== Human iPSC-derived neurons infected with influenza A virus (H1N1): protein levels by dose and time ==

Neurons were made from the KOLF2.1J human iPSC line by doxycycline-induced expression of the transcription factor neurogenin 2 and matured for 21 days. They were then exposed for two hours to influenza A virus strain A/PR/8/34 (H1N1), grown in canine MDCK cells, at a low (0.1) or high (5) multiplicity of infection, or to virus diluent alone as a mock. Cultures were collected 48 hours or 5 days later. Trypsin was added to the medium after exposure because influenza haemagglutinin must be cleaved before progeny virus can infect new cells.

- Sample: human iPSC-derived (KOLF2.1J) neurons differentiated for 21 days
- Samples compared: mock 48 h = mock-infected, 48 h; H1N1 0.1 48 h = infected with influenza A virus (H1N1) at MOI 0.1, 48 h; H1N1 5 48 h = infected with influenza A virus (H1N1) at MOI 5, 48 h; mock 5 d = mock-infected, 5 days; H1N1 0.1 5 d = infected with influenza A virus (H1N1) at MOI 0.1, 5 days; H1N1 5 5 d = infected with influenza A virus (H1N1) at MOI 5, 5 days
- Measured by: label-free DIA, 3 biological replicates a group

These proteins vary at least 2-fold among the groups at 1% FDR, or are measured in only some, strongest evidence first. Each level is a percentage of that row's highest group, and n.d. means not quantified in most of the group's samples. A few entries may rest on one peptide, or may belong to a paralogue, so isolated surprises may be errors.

- Nucleoprotein (NP) from Influenza A virus: mock 48 h = n.d., H1N1 0.1 48 h = 21, H1N1 5 48 h = 84, mock 5 d = n.d., H1N1 0.1 5 d = 22, H1N1 5 5 d = 100
- Non-structural protein 1 (NS) from Influenza A virus: mock 48 h = n.d., H1N1 0.1 48 h = 13, H1N1 5 48 h = 73, mock 5 d = n.d., H1N1 0.1 5 d = 17, H1N1 5 5 d = 100
- Matrix protein 1 (M) from Influenza A virus: mock 48 h = n.d., H1N1 0.1 48 h = 21, H1N1 5 48 h = 100, mock 5 d = n.d., H1N1 0.1 5 d = 19, H1N1 5 5 d = 95
- PB2-S1 (PB2) from Influenza A virus: mock 48 h = n.d., H1N1 0.1 48 h = 20, H1N1 5 48 h = 92, mock 5 d = n.d., H1N1 0.1 5 d = 17, H1N1 5 5 d = 100
- Polymerase acidic protein (PA) from Influenza A virus: mock 48 h = n.d., H1N1 0.1 48 h = 19, H1N1 5 48 h = 93, mock 5 d = n.d., H1N1 0.1 5 d = 17, H1N1 5 5 d = 100
- RNA-directed RNA polymerase catalytic subunit (PB1) from Influenza A virus: mock 48 h = n.d., H1N1 0.1 48 h = 20, H1N1 5 48 h = 96, mock 5 d = n.d., H1N1 0.1 5 d = 18, H1N1 5 5 d = 100
- Nucleoprotein (Q8JR21) from Influenza A virus: mock 48 h = n.d., H1N1 0.1 48 h = 16, H1N1 5 48 h = 88, mock 5 d = n.d., H1N1 0.1 5 d = 11, H1N1 5 5 d = 100
- Neuraminidase (NA) from Influenza A virus: mock 48 h = n.d., H1N1 0.1 48 h = 14, H1N1 5 48 h = 80, mock 5 d = n.d., H1N1 0.1 5 d = 18, H1N1 5 5 d = 100
- Hemagglutinin (HA) from Influenza A virus: mock 48 h = n.d., H1N1 0.1 48 h = 16, H1N1 5 48 h = 79, mock 5 d = n.d., H1N1 0.1 5 d = 18, H1N1 5 5 d = 100
- Y-box-binding protein 1 (YBX1/YBX3/YBX2): mock 48 h = 100, H1N1 0.1 48 h = 95, H1N1 5 48 h = 50, mock 5 d = 91, H1N1 0.1 5 d = 93, H1N1 5 5 d = 36
- Acyl-CoA 6-desaturase (FADS2): mock 48 h = 100, H1N1 0.1 48 h = 85, H1N1 5 48 h = 53, mock 5 d = 63, H1N1 0.1 5 d = 58, H1N1 5 5 d = 37
- Protein PRRC2B (PRRC2B): mock 48 h = 100, H1N1 0.1 48 h = 91, H1N1 5 48 h = 46, mock 5 d = 79, H1N1 0.1 5 d = 84, H1N1 5 5 d = 33
- Reticulon-1 (RTN1): mock 48 h = 91, H1N1 0.1 48 h = 80, H1N1 5 48 h = 71, mock 5 d = 100, H1N1 0.1 5 d = 95, H1N1 5 5 d = 46
- Zinc finger Ran-binding domain-containing protein 2 (ZRANB2): mock 48 h = 100, H1N1 0.1 48 h = 75, H1N1 5 48 h = 39, mock 5 d = 85, H1N1 0.1 5 d = 69, H1N1 5 5 d = 37
- Putative coiled-coil-helix-coiled-coil-helix domain-containing protein CHCHD2P9, mitochondrial (CHCHD2P9/CHCHD2): mock 48 h = 100, H1N1 0.1 48 h = 91, H1N1 5 48 h = 49, mock 5 d = 77, H1N1 0.1 5 d = 92, H1N1 5 5 d = 24
- MAP7 domain-containing protein 2 (MAP7D2): mock 48 h = 81, H1N1 0.1 48 h = 78, H1N1 5 48 h = 51, mock 5 d = 89, H1N1 0.1 5 d = 100, H1N1 5 5 d = 30
- 3-hydroxy-3-methylglutaryl-coenzyme A reductase (HMGCR): mock 48 h = 100, H1N1 0.1 48 h = 89, H1N1 5 48 h = 51, mock 5 d = 32, H1N1 0.1 5 d = 40, H1N1 5 5 d = 40
- E3 ubiquitin-protein ligase Praja-1 (PJA1): mock 48 h = 100, H1N1 0.1 48 h = 67, H1N1 5 48 h = 33, mock 5 d = 83, H1N1 0.1 5 d = 67, H1N1 5 5 d = 26
- Cyclin-dependent kinase 5 activator 2 (CDK5R2): mock 48 h = 100, H1N1 0.1 48 h = 58, H1N1 5 48 h = n.d., mock 5 d = 81, H1N1 0.1 5 d = 89, H1N1 5 5 d = 23
- Putative ribosomal protein eL39-like 5 (RPL39P5/RPL39): mock 48 h = 95, H1N1 0.1 48 h = 100, H1N1 5 48 h = 80, mock 5 d = 56, H1N1 0.1 5 d = 41, H1N1 5 5 d = 32
- Kinesin-like protein KIF1B (KIF1B): mock 48 h = 100, H1N1 0.1 48 h = 78, H1N1 5 48 h = 44, mock 5 d = 81, H1N1 0.1 5 d = 74, H1N1 5 5 d = 41
- CUGBP Elav-like family member 4 (CELF4): mock 48 h = 98, H1N1 0.1 48 h = 100, H1N1 5 48 h = 66, mock 5 d = 85, H1N1 0.1 5 d = 77, H1N1 5 5 d = 36
- E3 ubiquitin-protein ligase Praja-2 (PJA2): mock 48 h = 100, H1N1 0.1 48 h = 73, H1N1 5 48 h = 46, mock 5 d = 68, H1N1 0.1 5 d = 60, H1N1 5 5 d = 31
- Paraneoplastic antigen-like protein 8B (PNMA8B): mock 48 h = 100, H1N1 0.1 48 h = 77, H1N1 5 48 h = 33, mock 5 d = 88, H1N1 0.1 5 d = 74, H1N1 5 5 d = 34
- Transcription factor SOX-11 (SOX11): mock 48 h = 100, H1N1 0.1 48 h = 68, H1N1 5 48 h = 29, mock 5 d = 81, H1N1 0.1 5 d = 100, H1N1 5 5 d = 31
- Cytoplasmic polyadenylation element-binding protein 4 (CPEB4): mock 48 h = 100, H1N1 0.1 48 h = 89, H1N1 5 48 h = 58, mock 5 d = 86, H1N1 0.1 5 d = 83, H1N1 5 5 d = 40
- Dapper homolog 3 (DACT3): mock 48 h = 100, H1N1 0.1 48 h = 86, H1N1 5 48 h = 74, mock 5 d = 91, H1N1 0.1 5 d = 80, H1N1 5 5 d = 42
- Lysine-specific demethylase 4B (KDM4B): mock 48 h = 97, H1N1 0.1 48 h = 100, H1N1 5 48 h = 59, mock 5 d = 86, H1N1 0.1 5 d = 76, H1N1 5 5 d = 37
- UAP56-interacting factor (FYTTD1): mock 48 h = 100, H1N1 0.1 48 h = 89, H1N1 5 48 h = 45, mock 5 d = 89, H1N1 0.1 5 d = 81, H1N1 5 5 d = 37
- Neural cell adhesion molecule L1-like protein (CHL1): mock 48 h = 90, H1N1 0.1 48 h = 83, H1N1 5 48 h = 46, mock 5 d = 100, H1N1 0.1 5 d = 72, H1N1 5 5 d = 28
- Transcription factor Gibbin (AHDC1): mock 48 h = 100, H1N1 0.1 48 h = 85, H1N1 5 48 h = 57, mock 5 d = 77, H1N1 0.1 5 d = 72, H1N1 5 5 d = 33
- Adenomatous polyposis coli protein 2 (APC2): mock 48 h = 100, H1N1 0.1 48 h = 90, H1N1 5 48 h = 56, mock 5 d = 92, H1N1 0.1 5 d = 90, H1N1 5 5 d = 43
- E3 ubiquitin-protein ligase PDZRN3 (PDZRN3): mock 48 h = 100, H1N1 0.1 48 h = 89, H1N1 5 48 h = 54, mock 5 d = 77, H1N1 0.1 5 d = 69, H1N1 5 5 d = 46
- Sestrin-2 (SESN2/SESN3): mock 48 h = 35, H1N1 0.1 48 h = 42, H1N1 5 48 h = 46, mock 5 d = 86, H1N1 0.1 5 d = 100, H1N1 5 5 d = 60
- Acyl-CoA (8-3)-desaturase (FADS1): mock 48 h = 100, H1N1 0.1 48 h = 84, H1N1 5 48 h = 54, mock 5 d = 78, H1N1 0.1 5 d = 74, H1N1 5 5 d = 35
- Cysteine-rich PDZ-binding protein (CRIPT): mock 48 h = 100, H1N1 0.1 48 h = 94, H1N1 5 48 h = 53, mock 5 d = 73, H1N1 0.1 5 d = 63, H1N1 5 5 d = 34
- SNW domain-containing protein 1 (SNW1): mock 48 h = 100, H1N1 0.1 48 h = 89, H1N1 5 48 h = 64, mock 5 d = 87, H1N1 0.1 5 d = 87, H1N1 5 5 d = 41
- Asparagine synthetase [glutamine-hydrolyzing] (ASNS): mock 48 h = 53, H1N1 0.1 48 h = 57, H1N1 5 48 h = 52, mock 5 d = 95, H1N1 0.1 5 d = 100, H1N1 5 5 d = 43
- Bifunctional methylenetetrahydrofolate dehydrogenase/cyclohydrolase, mitochondrial (MTHFD2): mock 48 h = 45, H1N1 0.1 48 h = 56, H1N1 5 48 h = 48, mock 5 d = 100, H1N1 0.1 5 d = 86, H1N1 5 5 d = 48
- Chromatin target of PRMT1 protein (CHTOP): mock 48 h = 100, H1N1 0.1 48 h = 80, H1N1 5 48 h = 39, mock 5 d = 93, H1N1 0.1 5 d = 89, H1N1 5 5 d = 39
- Dachshund homolog 1 (DACH1): mock 48 h = 100, H1N1 0.1 48 h = 94, H1N1 5 48 h = 62, mock 5 d = 91, H1N1 0.1 5 d = 86, H1N1 5 5 d = 42
- Kinesin heavy chain isoform 5A (KIF5A): mock 48 h = 100, H1N1 0.1 48 h = 85, H1N1 5 48 h = 51, mock 5 d = 82, H1N1 0.1 5 d = 78, H1N1 5 5 d = 48
- Y-box-binding protein 2 (YBX2): mock 48 h = 88, H1N1 0.1 48 h = 70, H1N1 5 48 h = 45, mock 5 d = 100, H1N1 0.1 5 d = 94, H1N1 5 5 d = 33
- Zinc finger CCCH domain-containing protein 18 (ZC3H18): mock 48 h = 100, H1N1 0.1 48 h = 96, H1N1 5 48 h = 45, mock 5 d = 98, H1N1 0.1 5 d = 89, H1N1 5 5 d = 56
- Myelin transcription factor 1-like protein (MYT1L): mock 48 h = 100, H1N1 0.1 48 h = 72, H1N1 5 48 h = 52, mock 5 d = 99, H1N1 0.1 5 d = 76, H1N1 5 5 d = 29
- Cyclic AMP-dependent transcription factor ATF-7 (ATF7/ATF2): mock 48 h = 100, H1N1 0.1 48 h = 91, H1N1 5 48 h = 80, mock 5 d = 97, H1N1 0.1 5 d = 95, H1N1 5 5 d = 33
- YTH domain-containing family protein 2 (YTHDF2): mock 48 h = 95, H1N1 0.1 48 h = 100, H1N1 5 48 h = 78, mock 5 d = 81, H1N1 0.1 5 d = 88, H1N1 5 5 d = 44
- Peroxisomal membrane protein PEX13 (PEX13): mock 48 h = 100, H1N1 0.1 48 h = 88, H1N1 5 48 h = 68, mock 5 d = 83, H1N1 0.1 5 d = 82, H1N1 5 5 d = 27
- Microfibrillar-associated protein 1 (MFAP1): mock 48 h = 100, H1N1 0.1 48 h = 85, H1N1 5 48 h = 52, mock 5 d = 97, H1N1 0.1 5 d = 69, H1N1 5 5 d = 42
- C-Jun-amino-terminal kinase-interacting protein 2 (MAPK8IP2): mock 48 h = 100, H1N1 0.1 48 h = 87, H1N1 5 48 h = 68, mock 5 d = 95, H1N1 0.1 5 d = 89, H1N1 5 5 d = 35
- Semaphorin-4D (SEMA4D): mock 48 h = 90, H1N1 0.1 48 h = 83, H1N1 5 48 h = 81, mock 5 d = 100, H1N1 0.1 5 d = 92, H1N1 5 5 d = 43
- Ligand-dependent corepressor (LCOR): mock 48 h = 100, H1N1 0.1 48 h = 84, H1N1 5 48 h = 53, mock 5 d = 88, H1N1 0.1 5 d = 82, H1N1 5 5 d = 37
- LON peptidase N-terminal domain and RING finger protein 2 (LONRF2): mock 48 h = 98, H1N1 0.1 48 h = 83, H1N1 5 48 h = 60, mock 5 d = 100, H1N1 0.1 5 d = 87, H1N1 5 5 d = 48
- Glycerophosphocholine phosphodiesterase GPCPD1 (GPCPD1): mock 48 h = 54, H1N1 0.1 48 h = 63, H1N1 5 48 h = 84, mock 5 d = 49, H1N1 0.1 5 d = 59, H1N1 5 5 d = 100
- E3 ubiquitin-protein ligase AMFR (AMFR): mock 48 h = 100, H1N1 0.1 48 h = 81, H1N1 5 48 h = 61, mock 5 d = 80, H1N1 0.1 5 d = 70, H1N1 5 5 d = 43
- Capping protein-inhibiting regulator of actin dynamics (CRACD): mock 48 h = 100, H1N1 0.1 48 h = 83, H1N1 5 48 h = 68, mock 5 d = 94, H1N1 0.1 5 d = 98, H1N1 5 5 d = 44
- Cytochrome c oxidase assembly factor 5 (COA5): mock 48 h = 96, H1N1 0.1 48 h = 72, H1N1 5 48 h = 42, mock 5 d = 100, H1N1 0.1 5 d = 72, H1N1 5 5 d = 36
- Legumain (LGMN): mock 48 h = 100, H1N1 0.1 48 h = 99, H1N1 5 48 h = 80, mock 5 d = 92, H1N1 0.1 5 d = 66, H1N1 5 5 d = 42
- G protein-regulated inducer of neurite outgrowth 2 (GPRIN2): mock 48 h = 70, H1N1 0.1 48 h = 82, H1N1 5 48 h = 61, mock 5 d = 100, H1N1 0.1 5 d = 87, H1N1 5 5 d = 35
- Polymerase delta-interacting protein 3 (POLDIP3): mock 48 h = 100, H1N1 0.1 48 h = 92, H1N1 5 48 h = 62, mock 5 d = 94, H1N1 0.1 5 d = 85, H1N1 5 5 d = 39
- Nanos homolog 1 (NANOS1): mock 48 h = 100, H1N1 0.1 48 h = 74, H1N1 5 48 h = 40, mock 5 d = 59, H1N1 0.1 5 d = 60, H1N1 5 5 d = 35
- Histone-lysine N-methyltransferase NSD3 (NSD3): mock 48 h = 100, H1N1 0.1 48 h = 87, H1N1 5 48 h = 67, mock 5 d = 83, H1N1 0.1 5 d = 89, H1N1 5 5 d = 44
- Protein phosphatase 1 regulatory subunit 17 (PPP1R17): mock 48 h = 100, H1N1 0.1 48 h = 83, H1N1 5 48 h = 33, mock 5 d = 61, H1N1 0.1 5 d = 48, H1N1 5 5 d = 31
- Glycosyltransferase 8 domain-containing protein 1 (GLT8D1): mock 48 h = 100, H1N1 0.1 48 h = 88, H1N1 5 48 h = 65, mock 5 d = 64, H1N1 0.1 5 d = 74, H1N1 5 5 d = 40
- Stathmin-4 (STMN4): mock 48 h = 95, H1N1 0.1 48 h = 100, H1N1 5 48 h = 44, mock 5 d = 68, H1N1 0.1 5 d = 56, H1N1 5 5 d = 36
- Alanine aminotransferase 2 (GPT2): mock 48 h = 59, H1N1 0.1 48 h = 62, H1N1 5 48 h = 45, mock 5 d = 96, H1N1 0.1 5 d = 100, H1N1 5 5 d = 40
- U3 small nucleolar RNA-associated protein 14 homolog A (UTP14A): mock 48 h = 100, H1N1 0.1 48 h = 89, H1N1 5 48 h = 57, mock 5 d = 83, H1N1 0.1 5 d = 95, H1N1 5 5 d = 44
- UPF0488 protein C8orf33 (C8orf33): mock 48 h = 100, H1N1 0.1 48 h = 81, H1N1 5 48 h = 41, mock 5 d = 83, H1N1 0.1 5 d = 97, H1N1 5 5 d = 54
- U4/U6.U5 small nuclear ribonucleoprotein 27 kDa protein (SNRNP27): mock 48 h = 100, H1N1 0.1 48 h = 96, H1N1 5 48 h = 87, mock 5 d = 87, H1N1 0.1 5 d = 80, H1N1 5 5 d = 44
- Melanoma-associated antigen E1 (MAGEE1): mock 48 h = 100, H1N1 0.1 48 h = 84, H1N1 5 48 h = 38, mock 5 d = 72, H1N1 0.1 5 d = 77, H1N1 5 5 d = n.d.
- Nicotinamide/nicotinic acid mononucleotide adenylyltransferase 2 (NMNAT2): mock 48 h = 100, H1N1 0.1 48 h = 79, H1N1 5 48 h = 51, mock 5 d = 71, H1N1 0.1 5 d = 66, H1N1 5 5 d = 39
- Myocyte-specific enhancer factor 2A (MEF2A/MEF2D/MEF2C): mock 48 h = 41, H1N1 0.1 48 h = 49, H1N1 5 48 h = 100, mock 5 d = 33, H1N1 0.1 5 d = 31, H1N1 5 5 d = 65
- Prickle-like protein 2 (PRICKLE2): mock 48 h = 99, H1N1 0.1 48 h = 82, H1N1 5 48 h = 42, mock 5 d = 100, H1N1 0.1 5 d = 98, H1N1 5 5 d = 47
- Cold shock domain-containing protein C2 (CSDC2): mock 48 h = 43, H1N1 0.1 48 h = 52, H1N1 5 48 h = 80, mock 5 d = 51, H1N1 0.1 5 d = 49, H1N1 5 5 d = 100
- Ubiquitin-associated protein 2 (UBAP2): mock 48 h = 100, H1N1 0.1 48 h = 90, H1N1 5 48 h = 56, mock 5 d = 74, H1N1 0.1 5 d = 94, H1N1 5 5 d = 33
- Protein UXT (UXT): mock 48 h = 72, H1N1 0.1 48 h = 85, H1N1 5 48 h = 100, mock 5 d = n.d., H1N1 0.1 5 d = 38, H1N1 5 5 d = 98
- Protein IWS1 homolog (IWS1): mock 48 h = 100, H1N1 0.1 48 h = 88, H1N1 5 48 h = 54, mock 5 d = 87, H1N1 0.1 5 d = 75, H1N1 5 5 d = 41
- Superoxide dismutase [Cu-Zn] (SOD1): mock 48 h = 79, H1N1 0.1 48 h = 87, H1N1 5 48 h = 91, mock 5 d = 100, H1N1 0.1 5 d = 36, H1N1 5 5 d = 35
- Protein zer-1 homolog (ZER1): mock 48 h = 100, H1N1 0.1 48 h = 90, H1N1 5 48 h = 68, mock 5 d = 81, H1N1 0.1 5 d = 74, H1N1 5 5 d = 48
- Receptor-type tyrosine-protein phosphatase T (PTPRT): mock 48 h = 91, H1N1 0.1 48 h = 84, H1N1 5 48 h = 65, mock 5 d = 100, H1N1 0.1 5 d = 93, H1N1 5 5 d = 47
- Small vasohibin-binding protein (SVBP): mock 48 h = 97, H1N1 0.1 48 h = 100, H1N1 5 48 h = 74, mock 5 d = 81, H1N1 0.1 5 d = 99, H1N1 5 5 d = 41
- Angiopoietin-related protein 1 (ANGPTL1/ANGPTL2): mock 48 h = 100, H1N1 0.1 48 h = n.d., H1N1 5 48 h = 50, mock 5 d = 80, H1N1 0.1 5 d = 88, H1N1 5 5 d = 38
- F-box/WD repeat-containing protein 1A (BTRC): mock 48 h = 100, H1N1 0.1 48 h = 99, H1N1 5 48 h = 69, mock 5 d = 86, H1N1 0.1 5 d = 99, H1N1 5 5 d = 38
- Deoxyhypusine hydroxylase (DOHH): mock 48 h = 35, H1N1 0.1 48 h = 33, H1N1 5 48 h = 44, mock 5 d = 52, H1N1 0.1 5 d = 42, H1N1 5 5 d = 100
- Protein FAM8A1 (FAM8A1): mock 48 h = 100, H1N1 0.1 48 h = 80, H1N1 5 48 h = 56, mock 5 d = 92, H1N1 0.1 5 d = 99, H1N1 5 5 d = 42
- Fatty acyl-CoA reductase 2 (FAR2): mock 48 h = 100, H1N1 0.1 48 h = 95, H1N1 5 48 h = 59, mock 5 d = 81, H1N1 0.1 5 d = 71, H1N1 5 5 d = 42
- Bromodomain-containing protein 3 (BRD3): mock 48 h = 94, H1N1 0.1 48 h = 73, H1N1 5 48 h = 51, mock 5 d = 92, H1N1 0.1 5 d = 100, H1N1 5 5 d = 48
- Neutral amino acid transporter B(0) (SLC1A5): mock 48 h = 41, H1N1 0.1 48 h = 49, H1N1 5 48 h = 56, mock 5 d = 100, H1N1 0.1 5 d = 99, H1N1 5 5 d = 55
- Insulin (INS/INS-IGF2): mock 48 h = 39, H1N1 0.1 48 h = 62, H1N1 5 48 h = 68, mock 5 d = 53, H1N1 0.1 5 d = 67, H1N1 5 5 d = 100
- Junctional adhesion molecule B (JAM2): mock 48 h = 49, H1N1 0.1 48 h = 61, H1N1 5 48 h = 97, mock 5 d = 55, H1N1 0.1 5 d = 51, H1N1 5 5 d = 100
- Synaptotagmin-4 (SYT4): mock 48 h = 74, H1N1 0.1 48 h = 67, H1N1 5 48 h = 44, mock 5 d = 92, H1N1 0.1 5 d = 100, H1N1 5 5 d = 54
- Neurotrypsin (PRSS12): mock 48 h = 66, H1N1 0.1 48 h = 71, H1N1 5 48 h = 48, mock 5 d = 82, H1N1 0.1 5 d = 100, H1N1 5 5 d = 56
- Annexin A1 (ANXA1): mock 48 h = n.d., H1N1 0.1 48 h = n.d., H1N1 5 48 h = 46, mock 5 d = n.d., H1N1 0.1 5 d = n.d., H1N1 5 5 d = 100
- Ubiquitin-like FUBI-ribosomal protein eS30 fusion protein (FAU): mock 48 h = 100, H1N1 0.1 48 h = 98, H1N1 5 48 h = 85, mock 5 d = 75, H1N1 0.1 5 d = 82, H1N1 5 5 d = 42
- Ubiquitin-associated protein 2-like (UBAP2L): mock 48 h = 100, H1N1 0.1 48 h = 88, H1N1 5 48 h = 75, mock 5 d = 77, H1N1 0.1 5 d = 89, H1N1 5 5 d = 46
- GrpE protein homolog 2, mitochondrial (GRPEL2): mock 48 h = 57, H1N1 0.1 48 h = 69, H1N1 5 48 h = 61, mock 5 d = 100, H1N1 0.1 5 d = 81, H1N1 5 5 d = 43
- POU domain, class 4, transcription factor 1 (POU4F1): mock 48 h = 92, H1N1 0.1 48 h = 89, H1N1 5 48 h = 57, mock 5 d = 97, H1N1 0.1 5 d = 100, H1N1 5 5 d = 42
- Adenylate kinase isoenzyme 5 (AK5): mock 48 h = 78, H1N1 0.1 48 h = 76, H1N1 5 48 h = 57, mock 5 d = 100, H1N1 0.1 5 d = 66, H1N1 5 5 d = 48
- Cyclin-T2 (CCNT2): mock 48 h = 100, H1N1 0.1 48 h = 80, H1N1 5 48 h = 71, mock 5 d = 83, H1N1 0.1 5 d = 64, H1N1 5 5 d = 42
- Cysteine-rich motor neuron 1 protein (CRIM1): mock 48 h = 85, H1N1 0.1 48 h = 76, H1N1 5 48 h = 42, mock 5 d = 100, H1N1 0.1 5 d = 86, H1N1 5 5 d = 44
- VPS10 domain-containing receptor SorCS1 (SORCS1): mock 48 h = 87, H1N1 0.1 48 h = 90, H1N1 5 48 h = 57, mock 5 d = 100, H1N1 0.1 5 d = 82, H1N1 5 5 d = 39
- Ligand-dependent nuclear receptor corepressor-like protein (LCORL): mock 48 h = 100, H1N1 0.1 48 h = 90, H1N1 5 48 h = 56, mock 5 d = 75, H1N1 0.1 5 d = 85, H1N1 5 5 d = 42
- Jupiter microtubule associated homolog 1 (JPT1): mock 48 h = 92, H1N1 0.1 48 h = 100, H1N1 5 48 h = 79, mock 5 d = 89, H1N1 0.1 5 d = 78, H1N1 5 5 d = 44
- Golgi membrane protein 1 (GOLM1): mock 48 h = 91, H1N1 0.1 48 h = 100, H1N1 5 48 h = 58, mock 5 d = 73, H1N1 0.1 5 d = 45, H1N1 5 5 d = 43
- DNA-directed RNA polymerase II subunit RPB9 (POLR2I): mock 48 h = 95, H1N1 0.1 48 h = 100, H1N1 5 48 h = 89, mock 5 d = 90, H1N1 0.1 5 d = 64, H1N1 5 5 d = 49
- Thioredoxin-interacting protein (TXNIP): mock 48 h = 41, H1N1 0.1 48 h = 54, H1N1 5 48 h = 100, mock 5 d = n.d., H1N1 0.1 5 d = n.d., H1N1 5 5 d = 43
- Interferon alpha-inducible protein 27-like protein 2 (IFI27L2): mock 48 h = 100, H1N1 0.1 48 h = 83, H1N1 5 48 h = 52, mock 5 d = 59, H1N1 0.1 5 d = 43, H1N1 5 5 d = n.d.
- Uncharacterized protein C11orf98 (C11orf98): mock 48 h = 85, H1N1 0.1 48 h = 100, H1N1 5 48 h = 77, mock 5 d = 66, H1N1 0.1 5 d = 79, H1N1 5 5 d = 49
- Estrogen-related receptor gamma (ESRRG): mock 48 h = 100, H1N1 0.1 48 h = 88, H1N1 5 48 h = 47, mock 5 d = 85, H1N1 0.1 5 d = 72, H1N1 5 5 d = n.d.
- Protein FAM241B (FAM241B): mock 48 h = 99, H1N1 0.1 48 h = 82, H1N1 5 48 h = 58, mock 5 d = 100, H1N1 0.1 5 d = 47, H1N1 5 5 d = 47
- Stathmin-2 (STMN2): mock 48 h = 100, H1N1 0.1 48 h = 98, H1N1 5 48 h = 73, mock 5 d = 68, H1N1 0.1 5 d = 52, H1N1 5 5 d = 46
- Neuroligin-1 (NLGN1): mock 48 h = 100, H1N1 0.1 48 h = 71, H1N1 5 48 h = 64, mock 5 d = 74, H1N1 0.1 5 d = 51, H1N1 5 5 d = 46
- Obscurin-like protein 1 (OBSL1): mock 48 h = 91, H1N1 0.1 48 h = 85, H1N1 5 48 h = 46, mock 5 d = 77, H1N1 0.1 5 d = 100, H1N1 5 5 d = 71
- Tropomodulin-1 (TMOD1): mock 48 h = 100, H1N1 0.1 48 h = 94, H1N1 5 48 h = 69, mock 5 d = 78, H1N1 0.1 5 d = 66, H1N1 5 5 d = 49
- Y-box-binding protein 3 (YBX3): mock 48 h = 100, H1N1 0.1 48 h = 76, H1N1 5 48 h = 50, mock 5 d = 79, H1N1 0.1 5 d = 77, H1N1 5 5 d = 45
- Histone H2A.J (H2AJ/H2AX/H2AC12/…): mock 48 h = 47, H1N1 0.1 48 h = 52, H1N1 5 48 h = 55, mock 5 d = 52, H1N1 0.1 5 d = 54, H1N1 5 5 d = 100
- Large ribosomal subunit protein bL34m (MRPL34): mock 48 h = 96, H1N1 0.1 48 h = 100, H1N1 5 48 h = 81, mock 5 d = 80, H1N1 0.1 5 d = 77, H1N1 5 5 d = 45
- Trinucleotide repeat-containing gene 6B protein (TNRC6B): mock 48 h = 100, H1N1 0.1 48 h = 80, H1N1 5 48 h = 74, mock 5 d = 93, H1N1 0.1 5 d = 82, H1N1 5 5 d = 47
- Mapk-regulated corepressor-interacting protein 1 (MCRIP1): mock 48 h = 94, H1N1 0.1 48 h = 77, H1N1 5 48 h = 50, mock 5 d = 100, H1N1 0.1 5 d = 93, H1N1 5 5 d = 48
- NEDD4 family-interacting protein 1 (NDFIP1): mock 48 h = 48, H1N1 0.1 48 h = 65, H1N1 5 48 h = 100, mock 5 d = 51, H1N1 0.1 5 d = 50, H1N1 5 5 d = 83
- Inhibin beta E chain (INHBE): mock 48 h = 49, H1N1 0.1 48 h = 58, H1N1 5 48 h = 69, mock 5 d = 100, H1N1 0.1 5 d = 89, H1N1 5 5 d = 93

The influenza proteins, including nucleoprotein, NS1, matrix protein 1, the three polymerase subunits, haemagglutinin and neuraminidase, are highest at MOI 5 and reach only about a fifth of that level at MOI 0.1. At MOI 5 after 5 days, several neuronal and RNA-binding proteins fall to roughly a quarter to a half of their peak, among them YBX1, PRRC2B, RTN1, SOX11, CELF4 and CHL1. HMGCR and FADS2 are also lower in the 5-day mock cultures, so part of their decline reflects time in culture rather than infection alone. The three replicates per condition are separate cultures of one iPSC line from a single donor, so they do not capture variation between individuals.